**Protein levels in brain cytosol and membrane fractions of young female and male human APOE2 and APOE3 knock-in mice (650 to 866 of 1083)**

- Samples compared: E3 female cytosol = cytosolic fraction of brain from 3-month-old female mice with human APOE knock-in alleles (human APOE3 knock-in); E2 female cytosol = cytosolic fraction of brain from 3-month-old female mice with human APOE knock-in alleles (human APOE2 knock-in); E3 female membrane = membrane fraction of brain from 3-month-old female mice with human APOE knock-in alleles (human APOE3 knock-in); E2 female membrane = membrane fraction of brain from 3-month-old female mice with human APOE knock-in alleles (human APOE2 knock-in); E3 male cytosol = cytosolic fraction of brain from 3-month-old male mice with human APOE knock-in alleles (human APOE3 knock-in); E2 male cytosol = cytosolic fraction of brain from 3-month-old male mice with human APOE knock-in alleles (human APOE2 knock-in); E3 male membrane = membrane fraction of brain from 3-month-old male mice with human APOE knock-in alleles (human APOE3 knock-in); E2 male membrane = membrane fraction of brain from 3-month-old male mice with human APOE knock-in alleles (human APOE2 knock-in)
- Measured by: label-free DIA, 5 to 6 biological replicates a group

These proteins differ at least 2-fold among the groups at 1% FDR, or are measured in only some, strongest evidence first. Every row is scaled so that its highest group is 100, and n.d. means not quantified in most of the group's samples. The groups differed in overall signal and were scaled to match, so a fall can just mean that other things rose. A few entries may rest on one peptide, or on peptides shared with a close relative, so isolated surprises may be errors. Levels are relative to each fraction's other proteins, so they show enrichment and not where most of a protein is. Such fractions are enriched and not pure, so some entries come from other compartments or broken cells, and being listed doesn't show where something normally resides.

gene_name,protein_id,E3 female cytosol,E2 female cytosol,E3 female membrane,E2 female membrane,E3 male cytosol,E2 male cytosol,E3 male membrane,E2 male membrane
Cops3,O88543,53,53,17,25,99,100,20,19
Cul1,Q9WTX6,90,92,30,32,98,100,39,39
Nipsnap2,O55126,31,29,100,77,37,33,75,78
Tmod2,Q9JKK7,31,27,80,80,35,39,100,99
Tom1l2,Q5SRX1,83,80,44,45,97,100,44,43
Numb,Q9QZS3,35,35,81,87,39,46,100,97
Epb41,P48193,28,25,52,55,33,37,100,100
Scai,Q8C8N2,36,42,100,99,83,89,64,60
Psmd14,O35593,67,66,21,17,100,99,19,20
Dnaja2,Q9QYJ0,26,29,65,70,51,49,98,100
Slc17a7,Q3TXX4,32,20,77,74,31,30,100,97
Arfgef3,Q3UGY8,49,47,84,81,42,42,100,94
Ipo9,Q91YE6,83,84,52,57,95,100,41,42
Nceh1,Q8BLF1,43,35,98,100,42,42,94,96
Rrbp1,Q99PL5,35,29,92,100,16,15,67,67
Ppp2r1a,Q76MZ3,94,86,47,49,96,100,42,42
Pitpnm1,O35954,35,31,100,93,45,46,76,80
Gatd1,Q8BFQ8,99,100,44,48,99,94,49,49
Arpc1a,Q9R0Q6,98,100,37,46,79,73,33,33
Cfl2,P45591,87,100,41,49,88,92,38,40
Pabpc1,P29341,80,83,45,45,100,97,47,44
Ddb1,Q3U1J4,71,100,33,38,88,85,47,48
Atp6v0d1,P51863,30,22,100,93,40,37,80,80
Nova2,A0A1W2P872,90,93,33,33,97,100,71,73
Mpp2,Q9WV34,30,26,100,97,69,65,89,87
Syt2,P46097,32,28,88,88,42,42,100,99
Snd1,Q78PY7,44,46,100,94,57,54,94,95
Pip4k2a,O70172,98,100,39,42,69,69,34,34
Tmx3,Q8BXZ1,35,35,78,90,45,38,99,100
Smap1,Q91VZ6,81,89,48,36,93,100,27,28
Eif3a,P23116,71,74,10,12,86,100,12,12
Src,P05480,55,54,88,86,35,34,98,100
Hdgf,P51859,84,83,100,40,72,75,14,16
Ap1g1,P22892,83,83,35,39,100,97,37,36
Pgrmc2,Q80UU9,39,34,97,100,32,34,82,86
Capns1,O88456,94,100,36,36,76,79,37,36
Ppia,P17742,88,91,60,53,96,100,36,37
Prxl2b,Q9DB60,91,97,93,81,97,100,29,27
Slc6a7,Q6PGE7,39,26,76,95,61,63,100,95
Acaa1a,Q921H8,41,35,83,100,28,28,95,95
Amer2,Q8CCJ4,35,48,34,42,64,67,90,100
Map4,P27546,62,61,77,75,43,46,100,98
Csde1,Q91W50,91,100,34,35,69,70,39,40
Myl12b,Q3THE2,48,38,98,93,43,43,94,100
Stx16,Q8BVI5,49,45,93,92,45,47,99,100
Ca8,P28651,90,100,29,24,73,91,20,19
Atp8a1,P70704,47,37,81,78,35,33,98,100
Alg2,Q9DBE8,41,30,84,98,31,33,100,100
Acadvl,P50544,46,44,99,100,47,47,94,98
Tpr,F6ZDS4,47,54,100,63,73,75,21,23
Usp7,Q6A4J8,100,99,26,28,64,58,37,36
Sugt1,Q9CX34,91,90,32,36,98,100,42,42
Acss1,Q99NB1,100,95,22,31,93,90,28,26
Hspa12a,Q8K0U4,82,95,53,50,100,99,49,49
Tollip,Q9QZ06,98,93,48,47,98,100,44,48
Lrpprc,Q6PB66,70,78,100,100,46,43,90,92
Ilf3,Q9Z1X4,16,17,100,57,15,19,57,58
Atp6ap2,Q9CYN9,42,22,100,90,34,34,94,96
Atcay,Q8BHE3,100,92,41,41,90,89,43,41
Fry,E9Q8I9,40,40,78,84,48,45,100,86
Psmd3,P14685,89,83,26,27,100,96,39,39
Kpnb1,P70168,81,87,38,39,98,100,35,36
Snap91,Q61548,93,93,49,50,98,100,43,41
Wdr11,Q8K1X1,33,33,53,48,98,100,28,26
Dnm2,P39054,57,51,46,52,24,23,100,95
Cct7,P80313,100,100,35,33,99,97,38,35
Map1lc3a,Q91VR7,100,79,33,24,85,91,95,93
Ak3,Q9WTP7,100,92,39,43,79,96,33,34
Stxbp1,O08599,36,34,100,97,48,45,83,83
Septin4,P28661,30,28,100,90,31,28,65,71
Ganab,Q8BHN3,81,88,38,36,100,96,29,29
Rab12,P35283,43,42,100,95,46,50,88,92
Enpp6,Q8BGN3,55,68,90,85,31,28,100,89
Fau,P62862,100,83,32,33,91,93,86,83
Sdc3,Q64519,37,27,70,80,34,35,80,100
Fasn,P19096,94,100,32,39,94,92,47,47
Atat1,Q8K341,28,23,94,100,23,26,63,63
Kgd4,Q9CQX8,88,68,86,100,23,21,81,83
Kif5b,Q61768,85,80,46,48,98,100,49,51
Hadhb,Q99JY0,32,28,84,100,32,32,100,99
Rph3a,P47708,40,39,81,100,37,33,83,85
Slc2a13,Q3UHK1,37,37,89,86,44,44,100,100
Ptprn2,P80560,24,18,72,68,29,34,92,100
Nrxn1,Q9CS84,15,16,49,59,60,56,97,100
Tubg1,P83887,33,32,85,100,85,81,76,80
Stk24,Q99KH8,90,87,64,58,97,100,39,36
Lancl1,O89112,80,85,51,47,100,100,42,43
Atl1,Q8BH66,31,32,73,100,35,34,58,55
Mlf2,Q99KX1,55,50,91,96,38,39,100,95
Acadl,P51174,93,91,41,42,100,96,49,48
Abhd12,Q99LR1,55,46,99,91,44,39,100,100
Mybbp1a,Q7TPV4,100,69,34,60,12,10,30,33
Trim28,Q62318,82,100,39,37,50,51,45,44
Eif4g3,Q80XI3,94,99,39,38,95,100,47,45
Snx27,Q3UHD6,82,79,47,49,95,100,45,48
Snrpb,P27048,48,27,100,92,46,55,97,93
Hpcal4,Q8BGZ1,38,37,98,100,42,36,79,75
Syngr1,O55100,38,27,100,73,36,33,68,68
Wipi2,Q80W47,90,95,65,51,100,100,37,38
Rac3,P60764,48,43,100,84,40,32,76,78
Kif2a,P28740,50,46,99,100,58,53,87,92
Scamp1,Q8K021,44,33,98,100,38,34,86,87
Me1,P06801,92,100,27,29,89,92,37,42
Dlgap4,B1AZP2,22,19,79,90,40,41,95,100
Cyfip1,Q7TMB8,43,42,71,72,48,50,94,100
Naxd,Q9CZ42,92,94,58,63,100,100,41,43
Atp6v1g2,Q9WTT4,15,8,72,64,33,61,81,100
Lnpk,Q7TQ95,51,39,100,93,40,43,80,82
Trio,Q0KL02,23,22,11,23,15,14,97,100
Ap3d1,O54774,71,70,46,43,99,100,40,40
Mal2,Q8BI08,36,22,51,65,27,28,97,100
Tmx2,Q9D710,46,43,99,100,48,51,93,100
Gmpr,Q9DCZ1,12,13,100,89,13,14,10,11
Septin11,Q8C1B7,24,26,64,100,32,32,79,82
Snrpd3,P62320,51,41,87,88,52,53,99,100
Cul3,Q9JLV5,83,92,41,40,92,100,43,41
Kctd8,Q50H33,50,39,58,71,21,28,88,100
Hnrnpa0,Q9CX86,31,37,62,72,35,31,94,100
Mecr,Q9DCS3,38,36,88,93,42,44,99,100
Cope,O89079,100,80,56,61,71,80,27,25
Slc17a6,Q8BLE7,29,25,54,72,29,27,100,100
Myo5a,Q99104,38,34,100,92,54,51,99,99
Map2,P20357,87,89,49,51,100,99,64,63
Bltp3b,A2RSJ4,42,44,29,25,47,48,100,89
Trp53i11,Q4QQM4,37,37,73,80,45,44,100,98
Fbxl16,A2RT62,93,100,47,49,87,86,46,47
Calb1,P12658,100,95,39,26,73,77,26,25
Atp6v1b1,Q91YH6,10,11,69,100,61,60,92,90
Dazap1,Q9JII5,27,51,37,48,27,25,100,84
Cds2,Q99L43,17,17,85,100,18,19,54,55
Ptbp1,P17225,58,53,83,97,34,34,100,91
Fth1,P09528,77,64,35,28,85,100,23,24
Copb2,O55029,84,100,54,45,98,98,39,39
Kif3b,Q61771,99,100,41,42,44,44,60,61
Dnajb11,Q99KV1,43,42,71,100,36,38,89,88
Klc1,O88447,88,87,48,46,96,100,46,46
Dek,Q7TNV0,40,46,83,92,41,39,94,100
Diras1,Q91Z61,95,99,47,46,100,96,40,40
Mapre1,Q61166,93,76,52,51,98,100,42,40
Sh3bgrl3,Q91VW3,67,40,29,26,80,100,23,26
Synrg,Q5SV85,38,39,30,76,99,100,13,13
Faah,O08914,55,47,87,100,42,39,94,92
Ahcyl2,Q68FL4,100,98,44,37,63,63,34,33
Myl6,Q60605,47,39,100,85,43,45,96,93
Syncrip,Q7TMK9,65,63,85,91,53,48,100,94
Hacd3,Q8K2C9,41,30,100,91,67,66,70,67
Cst3,P21460,81,76,32,31,99,100,26,22
L2hgdh,Q91YP0,59,58,98,100,49,48,92,96
Pdha1,P35486,51,45,100,95,48,47,97,98
Pacsin2,Q9WVE8,80,86,61,63,100,94,47,48
Pdhb,Q9D051,48,51,92,86,43,44,98,100
Dynlrb1,P62627,91,78,80,66,88,100,28,29
Rab21,P35282,51,46,99,84,55,55,99,100
Wdfy3,Q6VNB8,100,88,44,39,48,46,35,30
Grb2,Q60631,76,85,44,48,100,95,50,51
Amph,Q7TQF7,75,77,50,52,100,100,47,47
Stx6,Q9JKK1,59,45,85,84,51,52,98,100
Napg,Q9CWZ7,45,38,99,100,49,49,89,90
Coro1b,Q9WUM3,73,72,44,45,97,100,57,56
Septin9,Q80UG5,41,38,100,90,39,39,74,71
Hmox2,O70252,88,73,78,100,23,22,74,72
Pdcd6,P12815,47,42,85,83,43,43,100,99
Dgki,D3YWQ0,38,37,74,82,40,37,100,99
Arpc2,Q9CVB6,80,82,45,41,100,96,42,41
Dlg2,Q91XM9,45,49,81,88,48,49,100,97
Ppp3ca,P63328,85,100,48,38,87,89,36,38
Tom1,O88746,83,82,37,39,98,100,44,45
Arf3,P61205,75,88,28,25,100,97,34,36
Rab7a,P51150,36,39,100,83,53,52,87,84
Nudc,O35685,77,100,32,39,64,63,36,38
Spata2l,Q8BNN1,25,21,82,100,22,31,41,42
Agpat1,O35083,34,32,100,99,29,30,47,50
Khsrp,Q3U0V1,91,100,48,45,83,87,54,54
Akr7a2,Q8CG76,76,73,100,64,70,70,23,24
Prdx5,P99029,100,81,69,65,88,98,40,41
Ncs1,Q8BNY6,48,47,93,100,36,37,91,96
Abat,P61922,98,100,45,46,87,90,64,66
Uso1,Q9Z1Z0,60,65,95,45,100,99,20,19
Strap,Q9Z1Z2,82,92,31,42,100,96,42,42
Oat,P29758,86,91,48,47,100,100,40,42
Coasy,Q9DBL7,52,49,45,37,92,100,27,29
Sf3b2,Q3UJB0,41,36,100,99,47,48,80,80
Ank1,Q02357,26,23,46,77,43,43,97,100
Ewsr1,Q61545,85,76,64,65,29,30,100,88
Gsk3a,Q2NL51,93,96,50,47,100,96,44,42
Ank2,Q8C8R3,54,42,97,99,51,53,100,100
Coro2b,Q8BH44,57,53,85,89,48,42,100,100
Dbnl,Q62418,91,100,47,47,86,82,50,52
Synj1,Q8CHC4,87,89,44,45,100,98,56,56
Sf3a1,Q8K4Z5,21,17,56,100,18,21,87,83
Brsk1,Q5RJI5,58,62,98,89,42,42,100,97
Arf5,P84084,37,47,59,29,100,95,10,10
Pa2g4,P50580,75,74,44,43,98,100,47,47
Ipo5,Q8BKC5,100,96,29,29,46,47,26,26
Snrpa1,P57784,50,47,81,100,31,37,83,85
Eef1a2,P62631,86,100,94,57,25,25,22,22
Syp,Q62277,24,27,100,84,53,54,71,70
Pde4d,Q01063,47,46,51,58,50,46,100,100
Grpel1,Q99LP6,48,34,90,100,49,51,90,95
Hnrnpf,Q9Z2X1,96,100,21,28,84,85,26,25
Rasal1,Q9Z268,21,17,100,63,20,18,28,30
Lin7a,Q8JZS0,50,44,67,71,43,44,100,98
Aldh4a1,Q8CHT0,86,100,37,46,81,80,37,37
Tubb2a,Q7TMM9,91,95,48,48,100,98,50,51
Rtn4ip1,Q924D0,50,49,74,70,43,44,98,100
Rock2,P70336,89,88,59,52,100,99,44,43
S100a1,P56565,100,81,38,31,80,99,37,43
Ezr,P26040,100,98,91,41,70,68,17,16
Lrp1,Q91ZX7,81,77,86,100,38,37,62,62
Rpl8,P62918,70,69,69,67,32,38,100,90
Wasl,Q91YD9,100,97,56,43,79,84,42,39
Serpinh1,P19324,45,42,84,99,46,49,100,98
Ptpn23,Q6PB44,100,95,63,68,87,91,49,54
Dctn4,Q8CBY8,69,74,47,40,100,97,44,42
Tomm34,Q9CYG7,95,81,51,36,94,100,35,33
Ablim1,Q8K4G5,19,16,100,100,38,38,93,88
Hnrnpd,Q60668,55,62,82,85,52,48,94,100